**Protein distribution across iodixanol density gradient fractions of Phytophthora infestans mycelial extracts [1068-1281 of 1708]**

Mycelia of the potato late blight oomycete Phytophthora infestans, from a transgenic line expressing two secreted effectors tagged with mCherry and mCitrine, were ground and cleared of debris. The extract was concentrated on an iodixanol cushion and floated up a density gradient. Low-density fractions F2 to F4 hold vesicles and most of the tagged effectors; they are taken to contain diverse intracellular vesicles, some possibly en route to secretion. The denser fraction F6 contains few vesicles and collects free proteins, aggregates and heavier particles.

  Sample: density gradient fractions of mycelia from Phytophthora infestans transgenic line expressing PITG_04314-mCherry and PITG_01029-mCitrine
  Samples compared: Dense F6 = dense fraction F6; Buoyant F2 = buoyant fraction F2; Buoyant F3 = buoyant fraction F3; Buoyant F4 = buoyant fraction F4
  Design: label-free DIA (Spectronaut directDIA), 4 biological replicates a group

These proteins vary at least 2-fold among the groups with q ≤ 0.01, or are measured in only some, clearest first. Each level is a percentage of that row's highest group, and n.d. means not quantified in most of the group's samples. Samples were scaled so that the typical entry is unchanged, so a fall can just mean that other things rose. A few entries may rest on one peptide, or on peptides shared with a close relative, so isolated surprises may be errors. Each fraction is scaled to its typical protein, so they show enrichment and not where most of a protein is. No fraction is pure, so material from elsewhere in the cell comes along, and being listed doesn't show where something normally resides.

| Gene | Accession | Description | Dense F6 | Buoyant F2 | Buoyant F3 | Buoyant F4 |
| --- | --- | --- | --- | --- | --- | --- |
| PITG_18067 | transcript=PITG_18067-t26_1 | RAC family serine/threonine-protein kinase | 22 | 100 | 49 | 32 |
| PITG_15393 | transcript=PITG_15393-t26_1 | eukaryotic translation initiation factor, putative | 100 | 24 | 32 | 36 |
| PITG_13319 | transcript=PITG_13319-t26_1 | myosin-like protein | 21 | 100 | 71 | 70 |
| PITG_01041 | transcript=PITG_01041-t26_1 | 60S acidic ribosomal protein P2, putative | 100 | 18 | 16 | 12 |
| PITG_01559 | transcript=PITG_01559-t26_1 | conserved hypothetical protein | 100 | 22 | 23 | 40 |
| PITG_01715 | transcript=PITG_01715-t26_1 | conserved hypothetical protein | 14 | 89 | 72 | 100 |
| PITG_18474 | transcript=PITG_18474-t26_1 | CCR4-NOT transcription complex subunit, putative | 100 | 23 | 35 | 47 |
| PITG_04538 | transcript=PITG_04538-t26_1 | splicing factor 3 subunit, putative | 100 | 14 | 17 | 22 |
| PITG_06749 | transcript=PITG_06749-t26_1 | bifunctional dihydrofolate reductase-thymidylate synthase 2 | 100 | 21 | 16 | 23 |
| PITG_00142 | transcript=PITG_00142-t26_1 | ribosome biogenesis protein NEP1, putative | 100 | 20 | 23 | 30 |
| PITG_03874 | transcript=PITG_03874-t26_1 | actin-like protein | 100 | 25 | 17 | 25 |
| PITG_17400 | transcript=PITG_17400-t26_1 | conserved hypothetical protein | 100 | 47 | 27 | 25 |
| PITG_09345 | transcript=PITG_09345-t26_1 | 40S ribosomal protein S5-2 | 100 | 27 | 26 | 44 |
| PITG_00697 | transcript=PITG_00697-t26_1 | conserved hypothetical protein | 72 | 100 | 38 | 19 |
| PITG_12194 | transcript=PITG_12194-t26_1 | biotin-protein ligase, putative | 72 | 100 | 35 | 22 |
| PITG_17999 | transcript=PITG_17999-t26_1 | 3-hydroxyisobutyrate dehydrogenase, putative | 100 | 29 | 17 | 17 |
| PITG_19099 | transcript=PITG_19099-t26_1 | elongator complex protein, putative | 100 | 75 | 31 | 20 |
| PITG_06596 | transcript=PITG_06596-t26_1 | conserved hypothetical protein | 100 | 23 | 31 | 31 |
| PITG_05636 | transcript=PITG_05636-t26_1 | transaldolase | 100 | 78 | 34 | 22 |
| PITG_15959 | transcript=PITG_15959-t26_1 | conserved hypothetical protein | 35 | 100 | 39 | 19 |
| PITG_11959 | transcript=PITG_11959-t26_1 | conserved hypothetical protein | 100 | 24 | 18 | 21 |
| PITG_11424 | transcript=PITG_11424-t26_1 | conserved hypothetical protein | 36 | 100 | 44 | 23 |
| PITG_15408 | transcript=PITG_15408-t26_1 | phosphatidylinositol kinase (PIK-L1) | 100 | 17 | 13 | 20 |
| PITG_02182 | transcript=PITG_02182-t26_1 | homoserine dehydrogenase, putative | 100 | 96 | 39 | 25 |
| PITG_06891 | transcript=PITG_06891-t26_1 | S-formylglutathione hydrolase, putative | 45 | 100 | 44 | 21 |
| PITG_05302 | transcript=PITG_05302-t26_1 | replication factor C subunit 5 | 100 | 24 | 31 | 49 |
| PITG_07795 | transcript=PITG_07795-t26_1 | myosin-like protein | 81 | 100 | 43 | 25 |
| PITG_04704 | transcript=PITG_04704-t26_1 | conserved hypothetical protein | 100 | 27 | 12 | 15 |
| PITG_11405 | transcript=PITG_11405-t26_1 | conserved hypothetical protein | 90 | 100 | 41 | 23 |
| PITG_01616 | transcript=PITG_01616-t26_1 | metalloprotease family M01, putative | 89 | 100 | 48 | 30 |
| PITG_00545 | transcript=PITG_00545-t26_1 | nucleoredoxin, putative | 57 | 100 | 34 | 26 |
| PITG_09744 | transcript=PITG_09744-t26_1 | CUG-BP- and ETR-3-like factor, putative | 100 | 27 | 27 | 15 |
| PITG_08846 | transcript=PITG_08846-t26_1 | mannitol dehydrogenase, putative | 48 | 100 | 45 | 24 |
| PITG_20197 | transcript=PITG_20197-t26_1 | histone acetyltransferase, putative | 100 | 16 | 18 | 25 |
| PITG_17394 | transcript=PITG_17394-t26_1 | developmentally-regulated GTP-binding protein 1 | 100 | 29 | 34 | 32 |
| PITG_06258 | transcript=PITG_06258-t26_1 | conserved hypothetical protein | 100 | 14 | 20 | 36 |
| PITG_10832 | transcript=PITG_10832-t26_1 | protein recA | 100 | 23 | 35 | 43 |
| PITG_09402 | transcript=PITG_09402-t26_1 | phosphoglycerate kinase | 100 | 86 | 38 | 24 |
| PITG_09587 | transcript=PITG_09587-t26_1 | mannose-P-dolichol utilization defect 1 protein | 16 | 42 | 66 | 100 |
| PITG_09221 | transcript=PITG_09221-t26_1 | glutaredoxin, putative | 69 | 100 | 45 | 28 |
| PITG_03999 | transcript=PITG_03999-t26_1 | eukaryotic initiation factor 4E, putative | 100 | 30 | 25 | 38 |
| PITG_18334 | transcript=PITG_18334-t26_1 | alcohol dehydrogenase, putative | 80 | 100 | 29 | 25 |
| PITG_03900 | transcript=PITG_03900-t26_1 | conserved hypothetical protein | 81 | 100 | 43 | 21 |
| PITG_15871 | transcript=PITG_15871-t26_1 | nucleolar protein, putative | 100 | 27 | 15 | 19 |
| PITG_09556 | transcript=PITG_09556-t26_1 | guanine nucleotide-binding protein subunit beta-2-like protein | 100 | 59 | 34 | 23 |
| PITG_01318 | transcript=PITG_01318-t26_1 | peptidyl-prolyl cis-trans isomerase, putative | 38 | 100 | 33 | 15 |
| PITG_00864 | transcript=PITG_00864-t26_1 | conserved hypothetical protein | 100 | 26 | 32 | 47 |
| PITG_08714 | transcript=PITG_08714-t26_1 | lysyl-tRNA synthetase | 100 | 47 | 27 | 25 |
| PITG_13459 | transcript=PITG_13459-t26_1 | conserved hypothetical protein | 100 | 24 | 30 | 45 |
| PITG_13158 | transcript=PITG_13158-t26_1 | double-strand break repair protein, putative | 100 | 15 | 14 | 28 |
| PITG_10777 | transcript=PITG_10777-t26_1 | imidazoleglycerol-phosphate dehydratase | 100 | 32 | 17 | 16 |
| PITG_02114 | transcript=PITG_02114-t26_1 | aspartyl aminopeptidase, putative | 100 | 46 | 23 | 11 |
| PITG_00457 | transcript=PITG_00457-t26_1 | conserved hypothetical protein | 19 | 100 | 49 | 23 |
| PITG_00089 | transcript=PITG_00089-t26_1 | GTP-binding protein SAR1 | 20 | 100 | 89 | 78 |
| PITG_12540 | transcript=PITG_12540-t26_1 | gephyrin-like protein | 100 | 21 | 17 | 24 |
| PITG_02137 | transcript=PITG_02137-t26_1 | serine/threonine-protein phosphatase 2A 65 kDa regulatory subunit A, putative | 27 | 100 | 52 | 42 |
| PITG_18288 | transcript=PITG_18288-t26_1 | endoribonuclease L-PSP, putative | 33 | 100 | 34 | 14 |
| PITG_02038 | transcript=PITG_02038-t26_1 | fructose 1,6 bisphosphatase | 43 | 100 | 46 | 24 |
| PITG_10315 | transcript=PITG_10315-t26_1 | UDP-sugar pyrophospharylase, putative | 21 | 100 | 45 | 26 |
| PITG_12151 | transcript=PITG_12151-t26_1 | aspartyl-tRNA synthetase, putative | 100 | 51 | 30 | 28 |
| PITG_00601 | transcript=PITG_00601-t26_1 | crinkler (CRN) family protein, putative | 100 | 30 | 20 | 29 |
| PITG_18140 | transcript=PITG_18140-t26_1 | Crinkler (CRN) family protein | 100 | 12 | 30 | 41 |
| PITG_02516 | transcript=PITG_02516-t26_1 | conserved hypothetical protein | 100 | 20 | 15 | 32 |
| PITG_11164 | transcript=PITG_11164-t26_1 | conserved hypothetical protein | 23 | 100 | 44 | 26 |
| PITG_14399 | transcript=PITG_14399-t26_1 | pre-mRNA-processing factor, putative | 100 | 21 | 27 | 42 |
| PITG_13399 | transcript=PITG_13399-t26_1 | asparagine synthetase | 27 | 100 | 53 | 32 |
| PITG_12913 | transcript=PITG_12913-t26_1 | conserved hypothetical protein | 19 | 66 | 100 | 67 |
| PITG_09986 | transcript=PITG_09986-t26_1 | conserved hypothetical protein | 17 | 100 | 31 | 17 |
| PITG_01121 | transcript=PITG_01121-t26_1 | ras family GTPase, putative | 100 | 22 | 32 | 39 |
| PITG_07296 | transcript=PITG_07296-t26_1 | nucleolar protein 10, putative | 100 | 13 | 17 | 19 |
| PITG_03304 | transcript=PITG_03304-t26_1 | DEAD/DEAH box RNA helicase, putative | 100 | 16 | 19 | 34 |
| PITG_14639 | transcript=PITG_14639-t26_1 | aminotransferase, putative | 100 | 68 | 34 | 28 |
| PITG_01361 | transcript=PITG_01361-t26_1 | conserved hypothetical protein | 100 | 22 | 19 | 23 |
| PITG_20849 | transcript=PITG_20849-t26_1 | alcohol dehydrogenase, putative | 52 | 100 | 40 | 27 |
| PITG_13320 | transcript=PITG_13320-t26_1 | conserved hypothetical protein | 35 | 100 | 25 | 18 |
| PITG_16226 | transcript=PITG_16226-t26_1 | conserved hypothetical protein | 21 | 58 | 74 | 100 |
| PITG_15045 | transcript=PITG_15045-t26_1 | trans-2-enoyl-CoA reductase, putative | 26 | 88 | 95 | 100 |
| PITG_08441 | transcript=PITG_08441-t26_1 | conserved hypothetical protein | 100 | 15 | 12 | 20 |
| PITG_11743 | transcript=PITG_11743-t26_1 | nuclear pore complex protein, putative | 100 | 25 | 34 | 49 |
| PITG_17993 | transcript=PITG_17993-t26_1 | conserved hypothetical protein | 100 | 28 | 34 | 35 |
| PITG_01048 | transcript=PITG_01048-t26_1 | conserved hypothetical protein | 13 | 45 | 77 | 100 |
| PITG_11767 | transcript=PITG_11767-t26_1 | phosphoacetylglucosamine mutase, putative | 30 | 100 | 56 | 43 |
| PITG_22117 | transcript=PITG_22117-t26_1 | transglutaminase elicitor-like protein | 24 | 36 | 55 | 100 |
| PITG_14180 | transcript=PITG_14180-t26_1 | glutamine synthetase | 38 | 100 | 48 | 24 |
| PITG_01985 | transcript=PITG_01985-t26_1 | iron/zinc purple acid phosphatase-like protein | 27 | 75 | 100 | 92 |
| PITG_15388 | transcript=PITG_15388-t26_1 | phenol acid carboxylase, putative | 67 | 100 | 46 | 25 |
| PITG_02493 | transcript=PITG_02493-t26_1 | eukaryotic translation initiation factor 1b, putative | 100 | 23 | 12 | 16 |
| PITG_16137 | transcript=PITG_16137-t26_1 | conserved hypothetical protein | 100 | 35 | 18 | 23 |
| PITG_05938 | transcript=PITG_05938-t26_1 | conserved hypothetical protein | 28 | 100 | 38 | 25 |
| PITG_02785 | transcript=PITG_02785-t26_1 | fructose-bisphosphate aldolase | 93 | 100 | 35 | 20 |
| PITG_18375 | transcript=PITG_18375-t26_1 | UDP-glucose 6-dehydrogenase | 50 | 100 | 47 | 26 |
| PITG_03597 | transcript=PITG_03597-t26_1 | alanyl-tRNA synthetase domain-containing protein 1, putative | 100 | 22 | 21 | 28 |
| PITG_10081 | transcript=PITG_10081-t26_1 | conserved hypothetical protein | 100 | 17 | 12 | 19 |
| PITG_15735 | transcript=PITG_15735-t26_1 | protein kinase, putative | 40 | 100 | 40 | 26 |
| PITG_00941 | transcript=PITG_00941-t26_1 | 60S ribosomal protein L21-1 | 100 | 20 | 35 | 30 |
| PITG_03710 | transcript=PITG_03710-t26_1 | strumpellin, putative | 100 | 61 | 33 | 28 |
| PITG_08827 | transcript=PITG_08827-t26_1 | VAC14 family protein | 17 | 86 | 100 | 100 |
| PITG_14696 | transcript=PITG_14696-t26_1 | serine hydroxymethyltransferase 1, mitochondrial precursor | 100 | 39 | 24 | 21 |
| PITG_10316 | transcript=PITG_10316-t26_1 | RNA exonuclease 4 | 100 | 12 | 16 | 25 |
| PITG_20465 | transcript=PITG_20465-t26_1 | fructokinase, putative | 47 | 100 | 39 | 22 |
| PITG_16328 | transcript=PITG_16328-t26_1 | tyrosyl-tRNA synthetase, putative | 100 | 53 | 27 | 27 |
| PITG_03067 | transcript=PITG_03067-t26_1 | adenylate kinase | 19 | 100 | 96 | 98 |
| PITG_14083 | transcript=PITG_14083-t26_1 | glutathione reductase | 96 | 100 | 46 | 25 |
| PITG_00035 | transcript=PITG_00035-t26_1 | 60S ribosomal export protein NMD3, putative | 100 | 21 | 30 | 40 |
| PITG_03646 | transcript=PITG_03646-t26_1 | vacuolar protein-sorting-associated protein, putative | 42 | 100 | 30 | 21 |
| PITG_02786 | transcript=PITG_02786-t26_1 | fructose-bisphosphate aldolase | 79 | 100 | 35 | 19 |
| PITG_19213 | transcript=PITG_19213-t26_1 | mitogen-activated protein kinase, putative | 20 | 100 | 54 | 35 |
| PITG_05464 | transcript=PITG_05464-t26_1 | conserved hypothetical protein | 63 | 100 | 40 | 29 |
| PITG_10203 | transcript=PITG_10203-t26_1 | conserved hypothetical protein | 100 | 45 | 31 | 20 |
| PITG_10866 | transcript=PITG_10866-t26_1 | spermidine synthase, putative | 37 | 100 | 41 | 26 |
| PITG_03763 | transcript=PITG_03763-t26_1 | pre-mRNA-splicing factor SF2-like protein | 100 | 24 | 16 | 13 |
| PITG_14623 | transcript=PITG_14623-t26_1 | mediator of RNA polymerase II transcription subunit, putative | 100 | 15 | 29 | 21 |
| PITG_17781 | transcript=PITG_17781-t26_1 | conserved hypothetical protein | 100 | 21 | 16 | 25 |
| PITG_04603 | transcript=PITG_04603-t26_1 | conserved hypothetical protein | 100 | 22 | 27 | 47 |
| PITG_07843 | transcript=PITG_07843-t26_1 | protein disulfide-isomerase, putative | 29 | 43 | 79 | 100 |
| PITG_00910 | transcript=PITG_00910-t26_1 | EF-1 guanine nucleotide exchange domain-containing protein, putative | 26 | 69 | 69 | 100 |
| PITG_03178 | transcript=PITG_03178-t26_1 | 60S ribosomal protein L9 | 100 | 13 | 15 | 16 |
| PITG_15694 | transcript=PITG_15694-t26_1 | dihydroorotase | 83 | 100 | 45 | 29 |
| PITG_11075 | transcript=PITG_11075-t26_1 | conserved hypothetical protein | 100 | 28 | 39 | 53 |
| PITG_08693 | transcript=PITG_08693-t26_1 | hook domain-containing protein | 100 | 54 | 29 | 20 |
| PITG_11124 | transcript=PITG_11124-t26_1 | nucleolar complex protein 4 | 100 | 22 | 22 | 35 |
| PITG_02725 | transcript=PITG_02725-t26_1 | conserved hypothetical protein | 100 | 28 | 29 | 38 |
| PITG_13676 | transcript=PITG_13676-t26_1 | conserved hypothetical protein | 100 | 29 | 32 | 39 |
| PITG_16864 | transcript=PITG_16864-t26_1 | conserved hypothetical protein | 46 | 100 | 41 | 27 |
| PITG_02146 | transcript=PITG_02146-t26_1 | conserved hypothetical protein | 100 | 59 | 30 | 18 |
| PITG_07328 | transcript=PITG_07328-t26_1 | manganese superoxide dismutase | 62 | 100 | 37 | 24 |
| PITG_04522 | transcript=PITG_04522-t26_1 | peptidyl-prolyl cis-trans isomerase | 46 | 100 | 36 | 22 |
| PITG_21182 | transcript=PITG_21182-t26_1 | apoptosis-inducing factor 1, putative | 29 | 91 | 100 | 80 |
| PITG_09783 | transcript=PITG_09783-t26_1 | conserved hypothetical protein | 36 | 100 | 40 | 29 |
| PITG_03308 | transcript=PITG_03308-t26_1 | conserved hypothetical protein | 100 | 23 | 24 | 37 |
| PITG_11086 | transcript=PITG_11086-t26_1 | HIT domain-containing protein, putative | 34 | 100 | 28 | 20 |
| PITG_08802 | transcript=PITG_08802-t26_1 | NAD-specific glutamate dehydrogenase, putative | 100 | 27 | 36 | 51 |
| PITG_20839 | transcript=PITG_20839-t26_1 | conserved hypothetical protein | 100 | 11 | 17 | 22 |
| PITG_11782 | transcript=PITG_11782-t26_1 | calcium-binding protein, putative | 12 | 100 | 44 | 19 |
| PITG_03404 | transcript=PITG_03404-t26_1 | conserved hypothetical protein | 23 | 81 | 94 | 100 |
| PITG_14579 | transcript=PITG_14579-t26_1 | conserved hypothetical protein | 100 | 21 | 26 | 26 |
| PITG_07197 | transcript=PITG_07197-t26_1 | 3-ketoacyl-CoA thiolase, mitochondrial | 100 | 28 | 32 | 32 |
| PITG_08301 | transcript=PITG_08301-t26_1 | conserved hypothetical protein | 32 | 100 | 47 | 30 |
| PITG_18509 | transcript=PITG_18509-t26_1 | exosome complex exonuclease RRP44, putative | 100 | 56 | 30 | 19 |
| PITG_03992 | transcript=PITG_03992-t26_1 | ribulose-phosphate 3-epimerase | 25 | 100 | 35 | 26 |
| PITG_18420 | transcript=PITG_18420-t26_1 | protein kinase, putative | 27 | 100 | 49 | 62 |
| PITG_01349 | transcript=PITG_01349-t26_1 | Type II (General) Secretory Pathway (IISP) Family | 29 | 49 | 92 | 100 |
| PITG_06969 | transcript=PITG_06969-t26_1 | oxidoreductase, putative | 100 | 84 | 22 | 19 |
| PITG_05141 | transcript=PITG_05141-t26_1 | actin-like protein | 83 | 100 | 44 | 30 |
| PITG_01237 | transcript=PITG_01237-t26_1 | conserved hypothetical protein | 40 | 100 | 44 | 23 |
| PITG_03234 | transcript=PITG_03234-t26_1 | DEAD/DEAH box RNA helicase, putative | 100 | 26 | 24 | 31 |
| PITG_07707 | transcript=PITG_07707-t26_1 | conserved hypothetical protein | 18 | 100 | 69 | 72 |
| PITG_02252 | transcript=PITG_02252-t26_1 | conserved hypothetical protein | 100 | 18 | 28 | 30 |
| PITG_02458 | transcript=PITG_02458-t26_1 | conserved hypothetical protein | 25 | 40 | 63 | 100 |
| PITG_10932 | transcript=PITG_10932-t26_1 | dipeptidyl peptidase, putative | 75 | 100 | 35 | 22 |
| PITG_01528 | transcript=PITG_01528-t26_1 | cell division cycle 5-related protein, putative | 100 | 28 | 35 | 55 |
| PITG_02917 | transcript=PITG_02917-t26_1 | puromycin-sensitive aminopeptidase, putative | 100 | 74 | 39 | 26 |
| PITG_09596 | transcript=PITG_09596-t26_1 | nucleoside diphosphate kinase B | 72 | 100 | 44 | 24 |
| PITG_18414 | transcript=PITG_18414-t26_1 | phosphoglucomutase | 43 | 100 | 50 | 31 |
| PITG_10437 | transcript=PITG_10437-t26_1 | acyl-CoA dehydrogenase/oxidase | 100 | 20 | 24 | 47 |
| PITG_17790 | transcript=PITG_17790-t26_1 | 5-aminolevulinate synthase, putative | 100 | 17 | 21 | 24 |
| PITG_11170 | transcript=PITG_11170-t26_1 | histone-binding protein RBBP4 | 100 | 40 | 29 | 35 |
| PITG_02536 | transcript=PITG_02536-t26_1 | U3 small nucleolar RNA-associated protein 18 | 100 | 26 | 28 | 30 |
| PITG_19314 | transcript=PITG_19314-t26_1 | replication factor C subunit 3 | 100 | 33 | 28 | 46 |
| PITG_01291 | transcript=PITG_01291-t26_1 |  | 100 | 17 | 22 | 51 |
| PITG_10968 | transcript=PITG_10968-t26_1 | CCR4-NOT transcription complex subunit, putative | 100 | 25 | 43 | 49 |
| PITG_07400 | transcript=PITG_07400-t26_1 | 2,3-bisphosphoglycerate-dependent phosphoglycerate mutase | 57 | 100 | 45 | 30 |
| PITG_02598 | transcript=PITG_02598-t26_1 | conserved hypothetical protein | 36 | 100 | 39 | 28 |
| PITG_02567 | transcript=PITG_02567-t26_1 | T-complex protein 1 subunit alpha | 100 | 61 | 33 | 32 |
| PITG_13029 | transcript=PITG_13029-t26_1 | conserved hypothetical protein | 100 | 14 | 25 | 46 |
| PITG_07991 | transcript=PITG_07991-t26_1 | glutamate-cysteine ligase catalytic subunit, putative | 100 | 47 | 27 | 23 |
| PITG_06199 | transcript=PITG_06199-t26_1 | Cullin family protein, putative | 100 | 12 | 21 | 29 |
| PITG_01778 | transcript=PITG_01778-t26_1 | soluble pyridine nucleotide transhydrogenase, putative | 100 | 28 | 39 | 37 |
| PITG_13159 | transcript=PITG_13159-t26_1 | conserved hypothetical protein | 100 | 20 | 24 | 22 |
| PITG_18735 | transcript=PITG_18735-t26_1 | vacuolar protein sorting-associated protein, putative | 27 | 67 | 100 | 78 |
| PITG_04508 | transcript=PITG_04508-t26_1 | conserved hypothetical protein | 100 | 22 | 34 | 44 |
| PITG_14025 | transcript=PITG_14025-t26_1 | conserved hypothetical protein | 83 | 100 | 45 | 21 |
| PITG_17786 | transcript=PITG_17786-t26_1 | argininosuccinate lyase | 64 | 100 | 45 | 30 |
| PITG_09284 | transcript=PITG_09284-t26_1 | actin, putative | 100 | 49 | 27 | 28 |
| PITG_14216 | transcript=PITG_14216-t26_1 | methylthioribose-1-phosphate isomerase, putative | 28 | 100 | 35 | 16 |
| PITG_07888 | transcript=PITG_07888-t26_1 | conserved hypothetical protein | 100 | 29 | 28 | 56 |
| PITG_02582 | transcript=PITG_02582-t26_1 | C2 domain-containing protein, putative | 26 | 100 | 43 | 27 |
| PITG_00661 | transcript=PITG_00661-t26_1 | deoxyhypusine synthase, putative | 50 | 100 | 30 | 17 |
| PITG_12892 | transcript=PITG_12892-t26_1 | thioredoxin-like protein, putative | 65 | 100 | 44 | 30 |
| PITG_13116 | transcript=PITG_13116-t26_1 | triosephosphate isomerase | 94 | 100 | 48 | 18 |
| PITG_14721 | transcript=PITG_14721-t26_1 | 12-oxophytodienoate reductase, putative | 100 | 89 | 43 | 28 |
| PITG_13313 | transcript=PITG_13313-t26_1 | pre-mRNA-splicing factor ATP-dependent RNA helicase, putative | 100 | 19 | 22 | 37 |
| PITG_05234 | transcript=PITG_05234-t26_1 | conserved hypothetical protein | 16 | 81 | 87 | 100 |
| PITG_05373 | transcript=PITG_05373-t26_1 | alcohol dehydrogenase class-3, putative | 34 | 100 | 51 | 33 |
| PITG_19551 | transcript=PITG_19551-t26_1 | conserved hypothetical protein | 100 | 27 | 32 | 40 |
| PITG_05565 | transcript=PITG_05565-t26_1 | conserved hypothetical protein | 100 | 16 | 23 | 41 |
| PITG_11457 | transcript=PITG_11457-t26_1 | phosphoribosylformylglycinamidine synthase | 57 | 100 | 52 | 29 |
| PITG_03821 | transcript=PITG_03821-t26_1 | conserved hypothetical protein | 100 | 24 | 32 | 41 |
| PITG_05762 | transcript=PITG_05762-t26_1 | Cullin family protein, putative | 100 | 14 | 20 | 19 |
| PITG_14697 | transcript=PITG_14697-t26_1 | cystathionine beta-synthase | 35 | 100 | 48 | 30 |
| PITG_09792 | transcript=PITG_09792-t26_1 | DEAD/DEAH box RNA helicase, putative | 100 | 21 | 28 | 43 |
| PITG_06566 | transcript=PITG_06566-t26_1 | long-chain-fatty-acid-CoA ligase, putative | 28 | 46 | 73 | 100 |
| PITG_01737 | transcript=PITG_01737-t26_1 | DNA damage-binding protein, putative | 100 | 41 | 29 | 20 |
| PITG_17272 | transcript=PITG_17272-t26_1 | conserved hypothetical protein | 100 | 20 | 22 | 47 |
| PITG_04499 | transcript=PITG_04499-t26_1 | histone deacetylase, putative | 100 | 24 | 25 | 35 |
| PITG_03799 | transcript=PITG_03799-t26_1 | eukaryotic initiation factor 4E, putative | 100 | 20 | 22 | 32 |
| PITG_00523 | transcript=PITG_00523-t26_1 | conserved hypothetical protein | 100 | 16 | 19 | 22 |
| PITG_07058 | transcript=PITG_07058-t26_1 | conserved hypothetical protein | 100 | 22 | 18 | 36 |
| PITG_19646 | transcript=PITG_19646-t26_1 | pre-mRNA-processing factor 19, putative | 100 | 33 | 36 | 56 |
| PITG_03897 | transcript=PITG_03897-t26_1 | conserved hypothetical protein | 100 | 19 | 21 | 28 |
| PITG_02695 | transcript=PITG_02695-t26_1 | striatin-3 family protein | 100 | 38 | 23 | 16 |
| PITG_05494 | transcript=PITG_05494-t26_1 | conserved hypothetical protein | 100 | 26 | 25 | 29 |
| PITG_20374 | transcript=PITG_20374-t26_1 | conserved hypothetical protein | 22 | 100 | 91 | 75 |
| PITG_03711 | transcript=PITG_03711-t26_1 | serine/threonine-protein phosphatase 2A regulatory subunit B', putative | 17 | 100 | 84 | 79 |
| PITG_04838 | transcript=PITG_04838-t26_1 | cytosol aminopeptidase, putative | 100 | 31 | 34 | 35 |
| PITG_05450 | transcript=PITG_05450-t26_1 | conserved hypothetical protein | 100 | 54 | 31 | 31 |
| PITG_19875 | transcript=PITG_19875-t26_1 | phosphoinositide 3-kinase regulatory subunit | 100 | 34 | 19 | 19 |
| PITG_17717 | transcript=PITG_17717-t26_1 | nuclear migration protein nudC, putative | 46 | 100 | 48 | 29 |
| PITG_03754 | transcript=PITG_03754-t26_1 | protein kinase, putative | 29 | 100 | 43 | 22 |
| PITG_01259 | transcript=PITG_01259-t26_1 | nuclear pore complex protein, putative | 100 | 31 | 49 | 66 |
| PITG_00770 | transcript=PITG_00770-t26_1 | conserved hypothetical protein | 100 | 17 | 19 | 31 |
| PITG_15100 | transcript=PITG_15100-t26_1 | histidine ammonia-lyase | 100 | 75 | 36 | 19 |
| PITG_01207 | transcript=PITG_01207-t26_1 | ribosome biogenesis protein NSA2 | 100 | 22 | 21 | 32 |
| PITG_15739 | transcript=PITG_15739-t26_1 | protein MYG1 | 73 | 100 | 48 | 29 |